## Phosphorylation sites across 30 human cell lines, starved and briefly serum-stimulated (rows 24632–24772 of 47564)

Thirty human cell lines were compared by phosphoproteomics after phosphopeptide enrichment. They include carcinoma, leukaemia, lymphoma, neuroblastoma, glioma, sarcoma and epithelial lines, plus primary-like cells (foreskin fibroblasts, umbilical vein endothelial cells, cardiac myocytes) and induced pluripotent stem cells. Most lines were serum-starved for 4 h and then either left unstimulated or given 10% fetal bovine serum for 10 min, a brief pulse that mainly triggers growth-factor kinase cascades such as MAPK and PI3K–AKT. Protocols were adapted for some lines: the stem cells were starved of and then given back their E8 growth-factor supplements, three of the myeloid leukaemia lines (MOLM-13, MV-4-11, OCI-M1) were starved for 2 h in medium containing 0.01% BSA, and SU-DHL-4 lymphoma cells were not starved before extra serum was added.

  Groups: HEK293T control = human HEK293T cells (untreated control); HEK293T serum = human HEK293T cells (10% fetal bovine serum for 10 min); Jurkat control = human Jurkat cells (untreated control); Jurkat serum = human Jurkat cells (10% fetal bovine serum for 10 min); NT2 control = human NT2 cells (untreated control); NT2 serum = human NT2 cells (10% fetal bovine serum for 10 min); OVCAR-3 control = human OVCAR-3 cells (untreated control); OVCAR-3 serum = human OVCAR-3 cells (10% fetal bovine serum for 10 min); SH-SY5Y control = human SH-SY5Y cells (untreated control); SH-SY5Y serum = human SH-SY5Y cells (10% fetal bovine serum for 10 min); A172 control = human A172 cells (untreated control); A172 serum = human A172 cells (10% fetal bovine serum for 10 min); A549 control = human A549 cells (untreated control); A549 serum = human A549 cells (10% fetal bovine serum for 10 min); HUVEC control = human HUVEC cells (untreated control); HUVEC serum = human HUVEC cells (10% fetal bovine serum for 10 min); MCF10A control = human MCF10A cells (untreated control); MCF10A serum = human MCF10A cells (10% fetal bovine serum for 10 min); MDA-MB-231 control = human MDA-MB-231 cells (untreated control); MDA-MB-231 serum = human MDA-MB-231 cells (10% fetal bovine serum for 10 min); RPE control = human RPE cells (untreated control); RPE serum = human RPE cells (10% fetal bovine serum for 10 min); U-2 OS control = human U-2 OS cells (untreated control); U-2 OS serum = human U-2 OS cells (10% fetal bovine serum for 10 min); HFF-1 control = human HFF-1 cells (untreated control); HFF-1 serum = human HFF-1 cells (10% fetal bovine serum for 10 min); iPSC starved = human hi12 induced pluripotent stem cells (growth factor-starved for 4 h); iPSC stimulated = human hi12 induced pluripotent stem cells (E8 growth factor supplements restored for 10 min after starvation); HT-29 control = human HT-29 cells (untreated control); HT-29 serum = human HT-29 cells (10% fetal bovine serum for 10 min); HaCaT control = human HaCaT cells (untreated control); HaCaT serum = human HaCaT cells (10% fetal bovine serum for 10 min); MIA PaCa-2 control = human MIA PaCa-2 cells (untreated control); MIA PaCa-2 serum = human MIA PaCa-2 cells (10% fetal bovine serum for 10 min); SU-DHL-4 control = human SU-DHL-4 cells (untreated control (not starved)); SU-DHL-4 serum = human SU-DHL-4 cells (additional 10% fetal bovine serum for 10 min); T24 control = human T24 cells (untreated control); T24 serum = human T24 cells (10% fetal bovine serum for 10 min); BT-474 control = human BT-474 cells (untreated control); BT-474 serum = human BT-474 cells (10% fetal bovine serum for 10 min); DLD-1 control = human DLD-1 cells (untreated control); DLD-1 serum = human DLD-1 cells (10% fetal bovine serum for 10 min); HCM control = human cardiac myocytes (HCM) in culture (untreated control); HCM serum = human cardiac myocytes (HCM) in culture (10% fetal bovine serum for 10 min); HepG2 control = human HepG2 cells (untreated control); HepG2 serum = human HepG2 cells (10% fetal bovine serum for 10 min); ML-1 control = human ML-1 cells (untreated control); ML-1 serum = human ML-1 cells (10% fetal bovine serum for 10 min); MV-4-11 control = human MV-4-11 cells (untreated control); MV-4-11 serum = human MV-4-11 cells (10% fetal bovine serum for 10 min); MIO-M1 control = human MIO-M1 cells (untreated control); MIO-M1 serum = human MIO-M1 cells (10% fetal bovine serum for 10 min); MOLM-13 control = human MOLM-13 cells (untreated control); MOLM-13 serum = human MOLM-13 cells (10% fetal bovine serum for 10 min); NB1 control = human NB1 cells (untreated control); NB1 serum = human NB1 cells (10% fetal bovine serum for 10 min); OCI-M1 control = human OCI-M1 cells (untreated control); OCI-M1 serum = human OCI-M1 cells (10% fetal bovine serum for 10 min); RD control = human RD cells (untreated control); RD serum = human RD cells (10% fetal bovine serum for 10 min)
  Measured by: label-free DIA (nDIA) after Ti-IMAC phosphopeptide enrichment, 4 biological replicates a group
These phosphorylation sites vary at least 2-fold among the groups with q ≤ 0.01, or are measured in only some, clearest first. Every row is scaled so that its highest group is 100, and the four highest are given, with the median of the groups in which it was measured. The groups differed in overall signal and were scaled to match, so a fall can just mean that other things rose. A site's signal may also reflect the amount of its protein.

Symbol,Residue,Accession,Levels
TNKS1BP1,S1328,Q9C0C2,"OVCAR-3 serum (100), BT-474 serum (98), HCM control (90), OCI-M1 control (75), median of 26 (31)"
ARHGEF17,S1663,Q96PE2,"HFF-1 serum (100), HCM serum (73), HFF-1 control (70), A172 serum (56), median of 20 (13)"
CRYBG3,S347,Q68DQ2,"NB1 control (100), OVCAR-3 control (97), OVCAR-3 serum (86), HFF-1 control (64), median of 18 (23)"
SVIL,S1168,O95425,"HCM control (100), HCM serum (71), HaCaT control (31), HaCaT serum (21), median of 24 (9)"
RSF1,S1375,Q96T23,"OVCAR-3 control (100), OVCAR-3 serum (84), NT2 control (61), NT2 serum (60), median of 40 (21)"
PTPRC,S1299,P08575,"Jurkat serum (100), Jurkat control (93), OCI-M1 serum (18), OCI-M1 control (14), median of 10 (8)"
MCM2,S229,P49736,"MOLM-13 serum (100), MOLM-13 control (86), SU-DHL-4 control (58), SU-DHL-4 serum (49), median of 12 (10)"
PAXBP1,S155,Q9Y5B6,"Jurkat control (100), NT2 control (65), HEK293T control (56), Jurkat serum (49), median of 14 (19)"
NFATC2IP,S204,Q8NCF5,"MIA PaCa-2 serum (100), HEK293T serum (92), DLD-1 control (85), HEK293T control (85), median of 60 (44)"
ZNF316,S10,A6NFI3,"HT-29 control (100), HT-29 serum (98), SH-SY5Y control (95), SH-SY5Y serum (89), median of 60 (33)"
CLPTM1,T622,O96005,"MDA-MB-231 serum (100), HT-29 serum (75), HT-29 control (74), DLD-1 serum (67), median of 40 (35)"
PPFIA1,S1156,Q13136,"BT-474 serum (100), BT-474 control (94), HEK293T control (37), iPSC stimulated (30), median of 12 (24)"
DNAJC21,S430,Q5F1R6,"Jurkat serum (100), U-2 OS serum (73), Jurkat control (71), MV-4-11 serum (57), median of 24 (17)"
RFFL,S39,Q8WZ73,"OCI-M1 control (100), A549 serum (96), A549 control (83), OCI-M1 serum (67), median of 32 (20)"
PCM1,T150,Q15154,"RD control (100), HCM control (99), RD serum (83), HCM serum (40), median of 18 (11)"
S1PR5,S381,Q9H228,"HaCaT control (100), HCM control (85), HCM serum (82), MIA PaCa-2 control (76), median of 24 (25)"
NFKB1,S851,P19838,"SU-DHL-4 control (100), OCI-M1 control (77), OCI-M1 serum (64), SU-DHL-4 serum (64), median of 20 (7)"
RIF1,T1388,Q5UIP0,"A549 control (100), U-2 OS control (81), MCF10A control (80), A549 serum (70), median of 34 (33)"
SIVA1,S70,O15304,"Jurkat serum (100), DLD-1 serum (94), MOLM-13 control (63), MOLM-13 serum (50), median of 24 (20)"
LMO7,S217,Q8WWI1,"MIO-M1 serum (100), T24 serum (81), MIO-M1 control (72), MDA-MB-231 control (50), median of 16 (20)"
TRA2B,S14,P62995,"SU-DHL-4 serum (100), MIA PaCa-2 control (91), HaCaT control (90), SU-DHL-4 control (82), median of 20 (36)"
PEAR1,Y925,Q5VY43,"HUVEC serum (100), HUVEC control (96), HCM control (6), HCM serum (5), median of 6 (5)"
KRT18,Y24,P05783,"HT-29 control (100), HT-29 serum (61), iPSC starved (55), A549 serum (52), median of 10 (8)"
NCAPH,S87,Q15003,"HEK293T control (100), HEK293T serum (80), DLD-1 control (78), SH-SY5Y serum (69), median of 24 (49)"
TSC1,S598,Q92574,"OVCAR-3 control (100), RD serum (97), iPSC stimulated (96), OCI-M1 serum (95), median of 22 (62)"
INA,S469,Q16352,"NB1 serum (100), NB1 control (95), SH-SY5Y serum (27), SH-SY5Y control (22), median of 16 (7)"
ZNF263,T149,O14978,"HEK293T serum (100), HEK293T control (52), MOLM-13 serum (37), MOLM-13 control (36), median of 20 (10)"
STXBP5,S782,Q5T5C0,"HaCaT control (100), HaCaT serum (83), MIA PaCa-2 serum (37), MIA PaCa-2 control (28), median of 20 (12)"
IRS4,Y743,O14654,"HEK293T serum (100), HEK293T control (92), iPSC stimulated (4), iPSC starved (2)"
NUP35,T308,Q8NFH5,"HepG2 serum (100), MIA PaCa-2 serum (90), HepG2 control (88), MIO-M1 serum (79), median of 60 (54)"
NCOR1,S224,O75376,"SU-DHL-4 control (100), SU-DHL-4 serum (95), MV-4-11 serum (89), MV-4-11 control (85), median of 60 (45)"
ECSCR,S186,Q19T08,"HUVEC control (100), HUVEC serum (98), HCM control (4), HCM serum (1)"
CFAP418,T18,Q96NL8,"HCM control (100), RPE control (57), DLD-1 control (37), HCM serum (36), median of 32 (13)"
R3HDM1,S381,Q15032,"HCM serum (100), HFF-1 serum (87), RPE serum (78), NB1 serum (75), median of 60 (33)"
SIRT1,S47,Q96EB6,"NT2 control (100), HEK293T control (88), SH-SY5Y control (81), iPSC starved (73), median of 60 (33)"
SLC4A4,S1069,Q9Y6R1,"A549 serum (100), A549 control (97), RPE control (66), HFF-1 control (58), median of 18 (46)"
DENND1C,S711,Q8IV53,"MV-4-11 control (100), MV-4-11 serum (99), SU-DHL-4 serum (86), MOLM-13 serum (81), median of 8 (78)"
ITSN2,S889,Q9NZM3,"HFF-1 control (100), HUVEC control (90), HFF-1 serum (76), MCF10A control (75), median of 60 (25)"
ARFGEF2,S218,Q9Y6D5,"T24 serum (100), MDA-MB-231 control (98), HUVEC control (98), T24 control (95), median of 60 (38)"
TRIP12,S100,Q14669,"Jurkat control (100), HaCaT control (97), HEK293T control (83), Jurkat serum (83), median of 60 (42)"
PHF3,S1133,Q92576,"HEK293T control (100), Jurkat control (97), SH-SY5Y control (95), SU-DHL-4 control (94), median of 60 (61)"
PRDX3,S243,P30048,"MV-4-11 serum (100), MV-4-11 control (92), HT-29 control (44), OCI-M1 control (44), median of 20 (14)"
ERC1,S1005,Q8IUD2,"U-2 OS serum (100), U-2 OS control (99), HFF-1 control (80), HFF-1 serum (63), median of 46 (19)"
SLC44A1,S652,Q8WWI5,"MV-4-11 serum (100), MV-4-11 control (75), HCM serum (53), HFF-1 serum (22), median of 12 (11)"
CBARP,S703,Q8N350,"NB1 serum (100), HUVEC control (98), NB1 control (95), HUVEC serum (93), median of 30 (38)"
OTUD7A,T822,Q8TE49,"NB1 control (100), NB1 serum (88), BT-474 serum (57), BT-474 control (56), median of 16 (16)"
OCLN,S378,Q16625,"OVCAR-3 control (100), iPSC starved (89), OVCAR-3 serum (72), iPSC stimulated (71), median of 20 (27)"
PHLPP1,S50,O60346,"iPSC starved (100), iPSC stimulated (75), A549 control (39), A549 serum (35), median of 14 (14)"
ARHGAP35,S1179,Q9NRY4,"RPE control (100), RPE serum (88), HFF-1 control (86), A549 control (71), median of 60 (40)"
DNMT1,S878,P26358,"OCI-M1 control (100), MOLM-13 control (91), OCI-M1 serum (58), MOLM-13 serum (48), median of 12 (18)"
ZNF638,S1401,Q14966,"NT2 control (100), NT2 serum (89), HEK293T control (71), SH-SY5Y control (58), median of 16 (30)"
KIRREL1,Y622,Q96J84,"MCF10A control (100), RPE control (67), MIA PaCa-2 control (60), MIA PaCa-2 serum (55), median of 22 (34)"
CHAMP1,S247,Q96JM3,"SU-DHL-4 serum (100), SU-DHL-4 control (100), NB1 serum (91), NB1 control (84), median of 16 (43)"
INVS,S617,Q9Y283,"HaCaT serum (100), HFF-1 control (92), HaCaT control (84), T24 serum (39), median of 6 (39)"
EXPH5,S1349,Q8NEV8,"BT-474 control (100), HaCaT control (45), BT-474 serum (17), HaCaT serum (16), median of 8 (14)"
HNRNPL,S101,P14866,"MV-4-11 serum (100), OCI-M1 control (79), OCI-M1 serum (75), MV-4-11 control (74), median of 56 (34)"
DDAH2,S285,O95865,"MIO-M1 control (100), HT-29 serum (86), MIO-M1 serum (78), SH-SY5Y control (59), median of 28 (15)"
FAT1,S4476,Q14517,"DLD-1 control (100), DLD-1 serum (88), MCF10A control (56), MCF10A serum (51), median of 6 (51)"
MARCKS,S132,P29966,"A172 serum (100), A172 control (64), MDA-MB-231 serum (63), HFF-1 control (52), median of 18 (20)"
ITGB3,T788,P05106,"ML-1 control (100), ML-1 serum (97), HCM control (64), HCM serum (45), median of 8 (10)"
NEDD1,S516,Q8NHV4,"A549 control (100), A549 serum (91), U-2 OS control (88), A172 control (86), median of 60 (36)"
PRPF6,T180,O94906,"HCM serum (100), MOLM-13 control (93), MOLM-13 serum (84), MV-4-11 serum (79), median of 28 (28)"
RANBP2,T2639,P49792,"iPSC stimulated (100), iPSC starved (52), NT2 serum (39), A549 serum (39), median of 38 (8)"
TRAK1,S537,Q9UPV9,"SH-SY5Y serum (100), SH-SY5Y control (73), HCM control (66), NB1 control (63), median of 22 (19)"
ANKRD26,S288,Q9UPS8,"MDA-MB-231 control (100), HCM control (62), A172 control (46), MIO-M1 serum (43), median of 30 (14)"
PPP1CB,T316,P62140,"MIO-M1 serum (100), MIO-M1 control (88), ML-1 serum (74), ML-1 control (66), median of 60 (27)"
RASGRF2,S734,O14827,"iPSC starved (100), HFF-1 control (64), RPE control (59), iPSC stimulated (50), median of 14 (35)"
TMEM184C,S422,Q9NVA4,"MOLM-13 serum (100), MOLM-13 control (89), MV-4-11 serum (78), MV-4-11 control (73), median of 14 (16)"
NUMBL,S224 and/or S228,Q9Y6R0,"ML-1 serum (100), ML-1 control (96), HUVEC control (74), HUVEC serum (56), median of 26 (30)"
QSER1,S236,Q2KHR3,"iPSC stimulated (100), iPSC starved (100), NT2 control (80), NT2 serum (54), median of 22 (30)"
TCOF1,S381,Q13428,"SU-DHL-4 control (100), HEK293T control (91), HaCaT control (86), HEK293T serum (85), median of 60 (39)"
RUBCN,S671,Q92622,"Jurkat serum (100), Jurkat control (86), SU-DHL-4 serum (43), MIA PaCa-2 serum (39), median of 16 (17)"
HMGA2,S2,P52926,"HepG2 control (100), HepG2 serum (82), RD control (56), RD serum (53), median of 20 (20)"
BTAF1,S257,O14981,"MV-4-11 serum (100), MV-4-11 control (92), Jurkat serum (50), NT2 serum (50), median of 14 (25)"
POLR3D,S2,P05423,"NT2 control (100), HEK293T control (93), SU-DHL-4 control (93), HEK293T serum (90), median of 14 (51)"
CEP55,S215,Q53EZ4,"HCM control (100), MIO-M1 serum (79), MIO-M1 control (68), HCM serum (56), median of 24 (25)"
DOC2A,S221,Q14183,"MIA PaCa-2 serum (100), NB1 serum (68), NB1 control (62), MIA PaCa-2 control (49), median of 12 (8)"
RPS6KA4,S183,O75676,"MIA PaCa-2 control (100), MIA PaCa-2 serum (59), MCF10A serum (42), MCF10A control (40), median of 8 (1)"
NEFM,S672,P07197,"SH-SY5Y control (100), HEK293T control (69), NB1 control (34), NB1 serum (28), median of 12 (12)"
FRMD4A,S694,Q9P2Q2,"HCM control (100), A172 control (80), HCM serum (77), T24 control (64), median of 34 (23)"
TASOR,S673,Q9UK61,"HaCaT serum (100), T24 serum (99), HT-29 serum (12), MIA PaCa-2 serum (12), median of 12 (2)"
BICRA,T737,Q9NZM4,"HFF-1 serum (100), DLD-1 serum (96), MIO-M1 serum (94), HCM serum (75), median of 30 (29)"
GLIS2,S159,Q9BZE0,"ML-1 serum (100), HT-29 serum (68), ML-1 control (61), RPE control (55), median of 26 (13)"
TBC1D10B,S678,Q4KMP7,"HFF-1 control (100), A172 control (71), A172 serum (68), HUVEC control (66), median of 60 (37)"
PPP1R3G,S9,B7ZBB8,"MOLM-13 serum (100), MIO-M1 serum (97), MOLM-13 control (95), HFF-1 serum (88), median of 14 (24)"
AFF3,S1121,P51826,"MOLM-13 control (100), MOLM-13 serum (100), MV-4-11 serum (85), MV-4-11 control (79), median of 6 (79)"
SDF4,S349,Q9BRK5,"HCM control (100), HCM serum (96), HFF-1 control (22), RPE control (9), median of 14 (5)"
CHAMP1,S459,Q96JM3,"NT2 control (100), SH-SY5Y control (90), iPSC stimulated (89), iPSC starved (86), median of 60 (46)"
ARHGEF17,T35,Q96PE2,"BT-474 control (100), BT-474 serum (63), HUVEC serum (20), OVCAR-3 serum (13), median of 10 (8)"
AFF4,S706,Q9UHB7,"MCF10A control (100), MCF10A serum (93), MIA PaCa-2 serum (87), ML-1 serum (85), median of 60 (44)"
AKAP9,S3637,Q99996,"OCI-M1 control (100), OCI-M1 serum (75), ML-1 serum (55), MCF10A control (47), median of 32 (11)"
GLI3,S377,P10071,"RD serum (100), RD control (89), MIO-M1 serum (61), MIO-M1 control (56), median of 12 (8)"
IFNGR1,Y304,P15260,"HCM control (100), MOLM-13 control (98), MOLM-13 serum (85), HepG2 control (74), median of 36 (15)"
XRCC6,T428,P12956,"MOLM-13 serum (100), MOLM-13 control (78), HepG2 control (51), DLD-1 control (35), median of 26 (13)"
DUT,S243,P33316,"U-2 OS serum (100), iPSC stimulated (94), SH-SY5Y serum (25), MV-4-11 serum (19), median of 16 (10)"
DCBLD2,T717,Q96PD2,"HCM control (100), A172 control (87), MIO-M1 control (76), HCM serum (64), median of 18 (14)"
EZHIP,S397,Q86X51,"U-2 OS control (100), U-2 OS serum (84), NT2 control (<1), NT2 serum (<1)"
TSSC4,S132,Q9Y5U2,"A172 control (100), A172 serum (92), HaCaT control (88), HEK293T control (85), median of 58 (50)"
TSHZ3,T431,Q63HK5,"HFF-1 serum (100), HCM serum (90), ML-1 serum (53), iPSC stimulated (46), median of 24 (10)"
RASIP1,S188,Q5U651,"HUVEC control (100), HUVEC serum (73), iPSC starved (<1), iPSC stimulated (<1)"
ASCC2,T233,Q9H1I8,"HUVEC control (100), MOLM-13 serum (99), HepG2 serum (96), MIO-M1 control (85), median of 44 (40)"
LYN,Y316,P07948,"MOLM-13 control (100), MOLM-13 serum (99), MV-4-11 serum (78), MV-4-11 control (73), median of 12 (42)"
DPCD,S141,Q9BVM2,"MCF10A control (100), MCF10A serum (88), MOLM-13 control (27), MOLM-13 serum (24), median of 14 (13)"
IKBKG,S43,Q9Y6K9,"HCM serum (100), HCM control (58), MIO-M1 serum (31), HFF-1 serum (28), median of 14 (5)"
PRRC2B,T1463,Q5JSZ5,"HEK293T control (100), SH-SY5Y control (52), HaCaT control (30), HEK293T serum (29), median of 34 (14)"
MICALL1,S640,Q8N3F8,"HaCaT control (100), MCF10A control (72), U-2 OS control (25), RPE control (24), median of 36 (4)"
RBM4,S86,Q9BWF3,"Jurkat control (100), NT2 control (98), Jurkat serum (96), HepG2 serum (93), median of 60 (55)"
SEMA6B,S745,Q9H3T3,"HUVEC control (100), HUVEC serum (75), RD control (52), RD serum (40), median of 12 (13)"
LLGL2,Y40,Q6P1M3,"MIO-M1 serum (100), MIO-M1 control (23), ML-1 serum (20), SH-SY5Y serum (19), median of 10 (13)"
ABLIM1,S216,O14639,"MIO-M1 control (100), MIO-M1 serum (68), U-2 OS control (60), U-2 OS serum (60), median of 16 (26)"
HHEX,S127,Q03014,"HUVEC control (100), HUVEC serum (99), HepG2 control (67), OCI-M1 control (55), median of 10 (44)"
MYO1F,S1001,O00160,"MV-4-11 serum (100), MV-4-11 control (72), MOLM-13 control (19), MOLM-13 serum (19), median of 6 (19)"
PMAIP1,S13,Q13794,"NT2 serum (100), NT2 control (99), iPSC starved (45), iPSC stimulated (40), median of 12 (7)"
OFD1,S686,O75665,"HaCaT control (100), HaCaT serum (88), SU-DHL-4 control (79), SU-DHL-4 serum (74), median of 12 (37)"
DCP1A,S525,Q9NPI6,"HepG2 control (100), HepG2 serum (91), SH-SY5Y control (88), HT-29 control (78), median of 60 (36)"
VGF,S199,O15240,"SH-SY5Y serum (100), NB1 serum (98), SH-SY5Y control (75), NB1 control (66), median of 6 (66)"
ANKRD17,S2044,O75179,"U-2 OS serum (100), U-2 OS control (68), HEK293T control (48), NT2 control (16), median of 6 (16)"
UBE4B,S105,O95155,"NT2 control (100), OVCAR-3 serum (97), OVCAR-3 control (94), HCM serum (93), median of 58 (48)"
FAM168B,Y190,A1KXE4,"RPE serum (100), OVCAR-3 serum (76), U-2 OS serum (57), HepG2 serum (33), median of 26 (11)"
PEAK1,Y616,Q9H792,"HUVEC control (100), HUVEC serum (44), ML-1 control (44), A549 control (42), median of 20 (22)"
ADRM1,S211,Q16186,"MCF10A control (100), HUVEC control (76), MCF10A serum (74), HUVEC serum (73), median of 22 (41)"
SOX6,T119,P35712,"HepG2 control (100), HepG2 serum (87), RD control (69), RD serum (60), median of 12 (39)"
SEC23IP,S994,Q9Y6Y8,"OVCAR-3 control (100), RD serum (87), MDA-MB-231 serum (79), OVCAR-3 serum (73), median of 26 (35)"
ESAM,S315,Q96AP7,"HUVEC serum (100), MDA-MB-231 control (77), HUVEC control (66), MDA-MB-231 serum (49), median of 6 (49)"
ARGLU1,S77,Q9NWB6,"NT2 control (100), Jurkat control (82), NT2 serum (82), SH-SY5Y control (76), median of 60 (42)"
SRRM2,T983,Q9UQ35,"HepG2 serum (100), HepG2 control (99), SU-DHL-4 control (92), Jurkat control (71), median of 60 (42)"
PRRC2B,S1132,Q5JSZ5,"RPE serum (100), HaCaT serum (41), HFF-1 serum (38), OVCAR-3 serum (33), median of 34 (5)"
RPS6KA4,T542,O75676,"MIA PaCa-2 serum (100), MIA PaCa-2 control (88), HepG2 control (80), HepG2 serum (72), median of 14 (19)"
ZFP36L1,S192,Q07352,"T24 control (100), T24 serum (81), MIA PaCa-2 control (34), NT2 control (15), median of 14 (3)"
NBR1,S625,Q14596,"NB1 control (100), NB1 serum (57), MOLM-13 control (33), T24 control (26), median of 28 (13)"
EEF1A1,T239,P68104,"MIO-M1 control (100), MIO-M1 serum (71), HepG2 serum (20), HepG2 control (18), median of 22 (6)"
VDAC1,S104,P21796,"MCF10A control (100), HFF-1 control (91), MCF10A serum (81), A549 control (74), median of 60 (31)"
ARHGEF5,S1083,Q12774,"BT-474 control (100), BT-474 serum (76), OVCAR-3 control (42), OVCAR-3 serum (17), median of 10 (4)"
CLIP2,S207,Q9UDT6,"MIA PaCa-2 control (100), MIA PaCa-2 serum (96), T24 serum (75), T24 control (44), median of 16 (7)"
BDP1,S1524,A6H8Y1,"SU-DHL-4 control (100), SU-DHL-4 serum (65), HT-29 control (53), HEK293T control (48), median of 16 (15)"
ECI2,S119,O75521,"HUVEC serum (100), RPE control (89), HUVEC control (68), HepG2 control (50), median of 30 (20)"
MAPKBP1,S18,O60336,"HFF-1 control (100), RPE control (47), MIO-M1 control (39), HaCaT control (38), median of 14 (15)"
FYB1,S46,O15117,"OCI-M1 serum (100), OCI-M1 control (90), HaCaT control (23), Jurkat control (22), median of 12 (11)"
TMEM38B,S262,Q9NVV0,"ML-1 control (100), ML-1 serum (92), Jurkat serum (70), RD control (66), median of 30 (15)"
KAT6B,S358,Q8WYB5,"Jurkat control (100), Jurkat serum (99), MOLM-13 serum (97), BT-474 control (91), median of 20 (40)"
CLPX,T443,O76031,"DLD-1 control (100), DLD-1 serum (90), MOLM-13 serum (49), MOLM-13 control (39), median of 28 (18)"